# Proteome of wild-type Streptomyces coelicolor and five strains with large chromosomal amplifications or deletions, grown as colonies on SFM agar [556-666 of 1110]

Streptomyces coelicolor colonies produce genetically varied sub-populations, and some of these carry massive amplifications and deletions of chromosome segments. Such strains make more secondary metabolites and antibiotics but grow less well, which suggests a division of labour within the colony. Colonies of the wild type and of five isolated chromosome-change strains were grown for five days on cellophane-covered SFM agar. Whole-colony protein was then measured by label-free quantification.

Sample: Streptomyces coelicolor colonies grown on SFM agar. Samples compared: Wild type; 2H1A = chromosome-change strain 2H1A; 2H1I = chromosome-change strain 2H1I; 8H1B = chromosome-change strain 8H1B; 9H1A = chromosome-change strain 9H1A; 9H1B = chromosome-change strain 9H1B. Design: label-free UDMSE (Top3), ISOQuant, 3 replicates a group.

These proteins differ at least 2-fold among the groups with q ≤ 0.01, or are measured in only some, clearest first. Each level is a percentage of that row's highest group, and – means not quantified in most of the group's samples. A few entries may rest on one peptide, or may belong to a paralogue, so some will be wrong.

SCO6249 (3-oxoacyl-[acyl-carrier-protein] reductase): Wild type = –, 2H1A = 29, 2H1I = 100, 8H1B = 75, 9H1A = 97, 9H1B = 81; SCO4955 (ATP/GTP-binding protein): Wild type = 53, 2H1A = 39, 2H1I = 98, 8H1B = 41, 9H1A = 100, 9H1B = 29; pgl (6-phosphogluconolactonase): Wild type = 70, 2H1A = 100, 2H1I = 47, 8H1B = 78, 9H1A = 36, 9H1B = 74; mqnA (Chorismate dehydratase): Wild type = 29, 2H1A = 48, 2H1I = 93, 8H1B = 50, 9H1A = 100, 9H1B = 47; SCO2770: Wild type = 100, 2H1A = 93, 2H1I = 31, 8H1B = 41, 9H1A = 23, 9H1B = 84; SCO4919 (Oxidoreductase): Wild type = 36, 2H1A = 46, 2H1I = 100, 8H1B = 53, 9H1A = 69, 9H1B = 49; glpF (Probable glycerol uptake facilitator protein): Wild type = 33, 2H1A = 26, 2H1I = 63, 8H1B = 35, 9H1A = 100, 9H1B = 33; SCO4199 (Heparin-binding hemagglutinin): Wild type = 87, 2H1A = 87, 2H1I = 54, 8H1B = 98, 9H1A = 49, 9H1B = 100; SCO2015 (Nucleotidase): Wild type = 32, 2H1A = 70, 2H1I = 58, 8H1B = 72, 9H1A = 100, 9H1B = 61; SCO6661: Wild type = 34, 2H1A = 53, 2H1I = 61, 8H1B = 63, 9H1A = 100, 9H1B = 66; SCO5408 (AIM24 family protein): Wild type = 70, 2H1A = 37, 2H1I = 30, 8H1B = 99, 9H1A = 41, 9H1B = 100; SCO0722 (Beta-phosphoglucomutase): Wild type = 100, 2H1A = 69, 2H1I = 42, 8H1B = 79, 9H1A = 27, 9H1B = 81; SCO4173 (Uncharacterized protein): Wild type = 100, 2H1A = 72, 2H1I = 39, 8H1B = 70, 9H1A = 29, 9H1B = 77; SCO6445 (inositol-phosphate phosphatase): Wild type = 39, 2H1A = 51, 2H1I = 83, 8H1B = 50, 9H1A = 100, 9H1B = 52; SCO7013 (Sugar-binding lipoprotein): Wild type = 27, 2H1A = 23, 2H1I = 100, 8H1B = 42, 9H1A = –, 9H1B = 42; SCO3617 (DUF5063 domain-containing protein): Wild type = 96, 2H1A = 98, 2H1I = 45, 8H1B = 89, 9H1A = 33, 9H1B = 100; pheS (Phenylalanine--tRNA ligase alpha subunit): Wild type = 38, 2H1A = 34, 2H1I = 83, 8H1B = 43, 9H1A = 100, 9H1B = 42; SCO5265 (DUF4097 domain-containing protein): Wild type = 39, 2H1A = 39, 2H1I = 65, 8H1B = 100, 9H1A = 50, 9H1B = 90; atpF (ATP synthase subunit b): Wild type = 78, 2H1A = 61, 2H1I = 100, 8H1B = 49, 9H1A = 96, 9H1B = 55; SCO7327 (Circadian input-output histidine kinase CikA): Wild type = 68, 2H1A = 100, 2H1I = 29, 8H1B = 42, 9H1A = 31, 9H1B = 42; SCO4108 (Probable peptidase): Wild type = 91, 2H1A = 100, 2H1I = 29, 8H1B = 100, 9H1A = 49, 9H1B = 100; nuoI1 (NADH-quinone oxidoreductase subunit I 1): Wild type = 100, 2H1A = 58, 2H1I = 46, 8H1B = 66, 9H1A = 40, 9H1B = 74; rsbV (Anti-sigma-B factor antagonist): Wild type = 100, 2H1A = 71, 2H1I = 52, 8H1B = 84, 9H1A = 34, 9H1B = 71; SCO7310 (Regulatory protein): Wild type = 100, 2H1A = 24, 2H1I = –, 8H1B = –, 9H1A = –, 9H1B = –.
SCO3048 (Membrane protein): Wild type = 40, 2H1A = 100, 2H1I = 56, 8H1B = 88, 9H1A = 58, 9H1B = 94; SCO5015 (Secreted protein): Wild type = 100, 2H1A = 67, 2H1I = 72, 8H1B = 51, 9H1A = 38, 9H1B = 36; SCO4474 (Integral membrane protein): Wild type = 34, 2H1A = 46, 2H1I = 83, 8H1B = 51, 9H1A = 100, 9H1B = 52; SCO2754 (Xylose isomerase-like TIM barrel domain-containing protein): Wild type = 100, 2H1A = 57, 2H1I = 29, 8H1B = 65, 9H1A = 32, 9H1B = 75; SCO3063 (Two-component system reponse regulator): Wild type = 73, 2H1A = 84, 2H1I = 51, 8H1B = 100, 9H1A = 37, 9H1B = 100; SCO3581 (GatB/YqeY domain-containing protein): Wild type = 48, 2H1A = 33, 2H1I = 100, 8H1B = 38, 9H1A = 78, 9H1B = 29; leuB (3-isopropylmalate dehydrogenase): Wild type = 23, 2H1A = 47, 2H1I = 95, 8H1B = 69, 9H1A = 100, 9H1B = 65; hmgA (Homogentisate 1,2-dioxygenase): Wild type = 100, 2H1A = 40, 2H1I = 33, 8H1B = 36, 9H1A = 29, 9H1B = 39; SCO4921: Wild type = 43, 2H1A = 64, 2H1I = 63, 8H1B = 100, 9H1A = 66, 9H1B = 94; SCO0315 (Decarboxylase): Wild type = –, 2H1A = 22, 2H1I = 100, 8H1B = 25, 9H1A = 36, 9H1B = –; clpB (Chaperone protein ClpB): Wild type = 46, 2H1A = 45, 2H1I = 100, 8H1B = 49, 9H1A = 79, 9H1B = 58; SCO6457 (Beta-galactosidase): Wild type = 100, 2H1A = 45, 2H1I = 68, 8H1B = 76, 9H1A = 26, 9H1B = 79; SCO0398 (Glycosyl transferase): Wild type = 100, 2H1A = 93, 2H1I = 38, 8H1B = 74, 9H1A = 44, 9H1B = 88; csd (Probable cysteine desulfurase): Wild type = 43, 2H1A = 60, 2H1I = 96, 8H1B = 69, 9H1A = 100, 9H1B = 64; SCO6109 (Secreted hydrolase): Wild type = 32, 2H1A = 40, 2H1I = 43, 8H1B = 57, 9H1A = 100, 9H1B = 55; SCO4258 (Hydrolytic protein): Wild type = 73, 2H1A = 100, 2H1I = 33, 8H1B = 100, 9H1A = 28, 9H1B = 77; SCO4871 (TetR-family transcriptional regulator): Wild type = 70, 2H1A = 100, 2H1I = 38, 8H1B = 64, 9H1A = 28, 9H1B = 78; ectD (Ectoine dioxygenase): Wild type = 58, 2H1A = 100, 2H1I = 27, 8H1B = 60, 9H1A = 95, 9H1B = 59; coaE (Dephospho-CoA kinase): Wild type = 100, 2H1A = 94, 2H1I = 54, 8H1B = 87, 9H1A = 36, 9H1B = 92; SCO1705 (Alcohol dehydrogenase (Zinc-binding)): Wild type = 52, 2H1A = 36, 2H1I = 44, 8H1B = 40, 9H1A = 100, 9H1B = 35; SCO5797 (Secreted protein): Wild type = 100, 2H1A = 95, 2H1I = 24, 8H1B = 91, 9H1A = –, 9H1B = 57; rplT (Large ribosomal subunit protein bL20): Wild type = 37, 2H1A = 60, 2H1I = 86, 8H1B = 66, 9H1A = 100, 9H1B = 64; SCO0769 (Oxidoreductase): Wild type = 43, 2H1A = 45, 2H1I = 100, 8H1B = 53, 9H1A = 88, 9H1B = 51; SCO6811 (Secreted protein): Wild type = 27, 2H1A = 70, 2H1I = 100, 8H1B = 39, 9H1A = 70, 9H1B = 53.
SCO6098: Wild type = 39, 2H1A = 46, 2H1I = 70, 8H1B = 45, 9H1A = 100, 9H1B = 44; hemE (Uroporphyrinogen decarboxylase): Wild type = 37, 2H1A = 42, 2H1I = 100, 8H1B = 46, 9H1A = 95, 9H1B = 44; SCO3146 (Secreted protein): Wild type = 100, 2H1A = 88, 2H1I = 51, 8H1B = 42, 9H1A = 39, 9H1B = 43; SCO5362 (Putative threonylcarbamoyl-AMP synthase): Wild type = 58, 2H1A = 100, 2H1I = 22, 8H1B = 66, 9H1A = 31, 9H1B = 58; SCO2614: Wild type = 44, 2H1A = 56, 2H1I = 100, 8H1B = 53, 9H1A = 98, 9H1B = 54; SCO4949: Wild type = –, 2H1A = 9, 2H1I = –, 8H1B = 100, 9H1A = –, 9H1B = 36; SCO4916 (Phosphomannomutase): Wild type = 56, 2H1A = 47, 2H1I = 94, 8H1B = 42, 9H1A = 100, 9H1B = 46; thiC (Phosphomethylpyrimidine synthase): Wild type = 44, 2H1A = 42, 2H1I = 97, 8H1B = 49, 9H1A = 100, 9H1B = 51; SCO0289 (Probable transcriptional regulator): Wild type = 24, 2H1A = 43, 2H1I = 100, 8H1B = 77, 9H1A = –, 9H1B = 49; SCO4908 (RNA polymerase sigma factor): Wild type = 100, 2H1A = 51, 2H1I = 25, 8H1B = 31, 9H1A = 31, 9H1B = 30; SCO1793 (Secreted protein): Wild type = 52, 2H1A = 86, 2H1I = 43, 8H1B = 100, 9H1A = 43, 9H1B = 94; SCO1172 (N-acetylmuramoyl-L-alanine amidase): Wild type = 100, 2H1A = 39, 2H1I = –, 8H1B = 26, 9H1A = –, 9H1B = 26; SCO4325: Wild type = 100, 2H1A = 47, 2H1I = 22, 8H1B = 56, 9H1A = 51, 9H1B = 51; apt (Adenine phosphoribosyltransferase): Wild type = 100, 2H1A = 88, 2H1I = 32, 8H1B = 92, 9H1A = 29, 9H1B = 95; SCO4571: Wild type = 100, 2H1A = 61, 2H1I = 31, 8H1B = 64, 9H1A = 25, 9H1B = 72; SCO3456 (Secreted protein): Wild type = 85, 2H1A = 71, 2H1I = 30, 8H1B = 30, 9H1A = 100, 9H1B = 27; SCO2396 (Organic hydroperoxide resistance protein): Wild type = 80, 2H1A = 59, 2H1I = 31, 8H1B = 98, 9H1A = 34, 9H1B = 100; gvpA1 (Gas vesicle protein A1): Wild type = 55, 2H1A = 77, 2H1I = 11, 8H1B = 77, 9H1A = 96, 9H1B = 100; mdh (Malate dehydrogenase): Wild type = 49, 2H1A = 63, 2H1I = 100, 8H1B = 68, 9H1A = 100, 9H1B = 67; SCO6278 (Integral membrane transport protein): Wild type = 47, 2H1A = 100, 2H1I = 87, 8H1B = 51, 9H1A = 98, 9H1B = 32; SCO0382 (GDP-mannose 6-dehydrogenase): Wild type = 30, 2H1A = 100, 2H1I = 38, 8H1B = 72, 9H1A = 44, 9H1B = 74; SCO2920 (Secreted protease): Wild type = 46, 2H1A = 43, 2H1I = 81, 8H1B = 59, 9H1A = 100, 9H1B = 51; SCO5204 (UPF0182 protein SCO5204): Wild type = 26, 2H1A = 27, 2H1I = 19, 8H1B = 100, 9H1A = 15, 9H1B = 97; atpD (ATP synthase subunit beta): Wild type = 80, 2H1A = 58, 2H1I = 99, 8H1B = 49, 9H1A = 100, 9H1B = 50.
SCO6408: Wild type = 100, 2H1A = 42, 2H1I = 31, 8H1B = 71, 9H1A = 32, 9H1B = 75; SCO4878 (Glycosyltransferase): Wild type = 100, 2H1A = 85, 2H1I = 37, 8H1B = 97, 9H1A = 45, 9H1B = 100; SCO4417 (Acetyltransferase): Wild type = 33, 2H1A = 34, 2H1I = 58, 8H1B = 34, 9H1A = 100, 9H1B = 34; SCO6590 (Secreted esterase): Wild type = 96, 2H1A = 33, 2H1I = 82, 8H1B = 44, 9H1A = 100, 9H1B = 52; pth (Peptidyl-tRNA hydrolase): Wild type = 52, 2H1A = 28, 2H1I = 84, 8H1B = 40, 9H1A = 100, 9H1B = 57; SCO5479 (Oligopeptide ABC transporter ATP-binding protein): Wild type = 100, 2H1A = 89, 2H1I = 60, 8H1B = 27, 9H1A = 43, 9H1B = 49; SCO1796 (Secreted protein): Wild type = 100, 2H1A = 64, 2H1I = 55, 8H1B = 76, 9H1A = 47, 9H1B = 78; SCO5582 (Regulator): Wild type = 51, 2H1A = 66, 2H1I = 40, 8H1B = 94, 9H1A = 46, 9H1B = 100; SCO1506 (Replication-associated recombination protein A): Wild type = –, 2H1A = 30, 2H1I = 73, 8H1B = 48, 9H1A = 100, 9H1B = 41; SCO2138 (Uncharacterized protein): Wild type = 100, 2H1A = 28, 2H1I = 23, 8H1B = 26, 9H1A = 23, 9H1B = 30; SCO2339 (FHA domain-containing protein): Wild type = 96, 2H1A = 100, 2H1I = 52, 8H1B = 78, 9H1A = 36, 9H1B = 82; proA (Gamma-glutamyl phosphate reductase): Wild type = 47, 2H1A = 44, 2H1I = 92, 8H1B = 60, 9H1A = 100, 9H1B = 56; SCO6770 (DNA-binding protein): Wild type = 100, 2H1A = 100, 2H1I = 31, 8H1B = 68, 9H1A = 31, 9H1B = 62; idi (Isopentenyl-diphosphate Delta-isomerase): Wild type = 100, 2H1A = 72, 2H1I = 18, 8H1B = 76, 9H1A = 59, 9H1B = 45; SCO1374 (Secreted protein): Wild type = 43, 2H1A = 33, 2H1I = 68, 8H1B = 43, 9H1A = 100, 9H1B = 46; SCO0144 (Uncharacterized protein): Wild type = –, 2H1A = –, 2H1I = 100, 8H1B = 24, 9H1A = –, 9H1B = –; SCO6672 (Calcineurin-like phosphoesterase domain-containing protein): Wild type = –, 2H1A = –, 2H1I = 79, 8H1B = 30, 9H1A = 100, 9H1B = 32; SCO0224 (Questin oxidase family protein): Wild type = –, 2H1A = 23, 2H1I = 100, 8H1B = 26, 9H1A = –, 9H1B = –; SCO5679 (Aldehyde dehydrogenase): Wild type = 29, 2H1A = 30, 2H1I = 100, 8H1B = 60, 9H1A = 69, 9H1B = 35; atpC (ATP synthase epsilon chain): Wild type = 80, 2H1A = 42, 2H1I = 100, 8H1B = 40, 9H1A = 74, 9H1B = 38; SCO3999 (Lipoprotein): Wild type = 100, 2H1A = 44, 2H1I = 25, 8H1B = 58, 9H1A = –, 9H1B = 41; SCO0320 (Zinc-binding dehydrogenase): Wild type = 100, 2H1A = –, 2H1I = 32, 8H1B = 62, 9H1A = 17, 9H1B = 13; SCO2884 (biflaviolin synthase): Wild type = 100, 2H1A = 38, 2H1I = 65, 8H1B = 41, 9H1A = 87, 9H1B = 37; SCO6730 (Racemase): Wild type = 28, 2H1A = 36, 2H1I = 100, 8H1B = 42, 9H1A = 92, 9H1B = 58.
SCO2900 (Membrane protein): Wild type = 100, 2H1A = 79, 2H1I = 55, 8H1B = 86, 9H1A = 42, 9H1B = 82; SCO5901 (Uncharacterized RNA methyltransferase SCO5901): Wild type = 39, 2H1A = 41, 2H1I = 80, 8H1B = 46, 9H1A = 100, 9H1B = 48; SCO1698 (MaoC-like domain-containing protein): Wild type = 71, 2H1A = 100, 2H1I = 38, 8H1B = 37, 9H1A = 39, 9H1B = 35; SCO2736: Wild type = 49, 2H1A = 64, 2H1I = 98, 8H1B = 80, 9H1A = 100, 9H1B = 72; SCO4583 (Polyprenyl diphosphate synthase): Wild type = 25, 2H1A = 24, 2H1I = 100, 8H1B = 52, 9H1A = 62, 9H1B = 29; gpmA (2,3-bisphosphoglycerate-dependent phosphoglycerate mutase): Wild type = 48, 2H1A = 58, 2H1I = 91, 8H1B = 65, 9H1A = 100, 9H1B = 65; SCO4490 (Decarboxylase SCD69.10): Wild type = 33, 2H1A = 44, 2H1I = 100, 8H1B = 52, 9H1A = 90, 9H1B = 61; SCO0277 (Peptidase E): Wild type = 32, 2H1A = 49, 2H1I = 100, 8H1B = 71, 9H1A = 41, 9H1B = 48; SCO6501: Wild type = 100, 2H1A = 74, 2H1I = 28, 8H1B = 47, 9H1A = 32, 9H1B = 23; SCO5395 (ABC transporter ATP-binding subunit): Wild type = 100, 2H1A = 66, 2H1I = 32, 8H1B = 82, 9H1A = 36, 9H1B = 100; SCO6198 (Secreted protein): Wild type = 60, 2H1A = 35, 2H1I = 76, 8H1B = 41, 9H1A = 100, 9H1B = 38; SCO7371 (Hemerythrin-like domain-containing protein): Wild type = 100, 2H1A = 41, 2H1I = 19, 8H1B = 38, 9H1A = 33, 9H1B = 30; SCO5355: Wild type = 42, 2H1A = 43, 2H1I = 61, 8H1B = 68, 9H1A = 100, 9H1B = 65; SCO1542 (Zinc finger CGNR domain-containing protein): Wild type = 50, 2H1A = 79, 2H1I = 21, 8H1B = 100, 9H1A = 27, 9H1B = 92; SCO5865 (EcsC family protein): Wild type = 96, 2H1A = 89, 2H1I = 32, 8H1B = 100, 9H1A = 43, 9H1B = 77.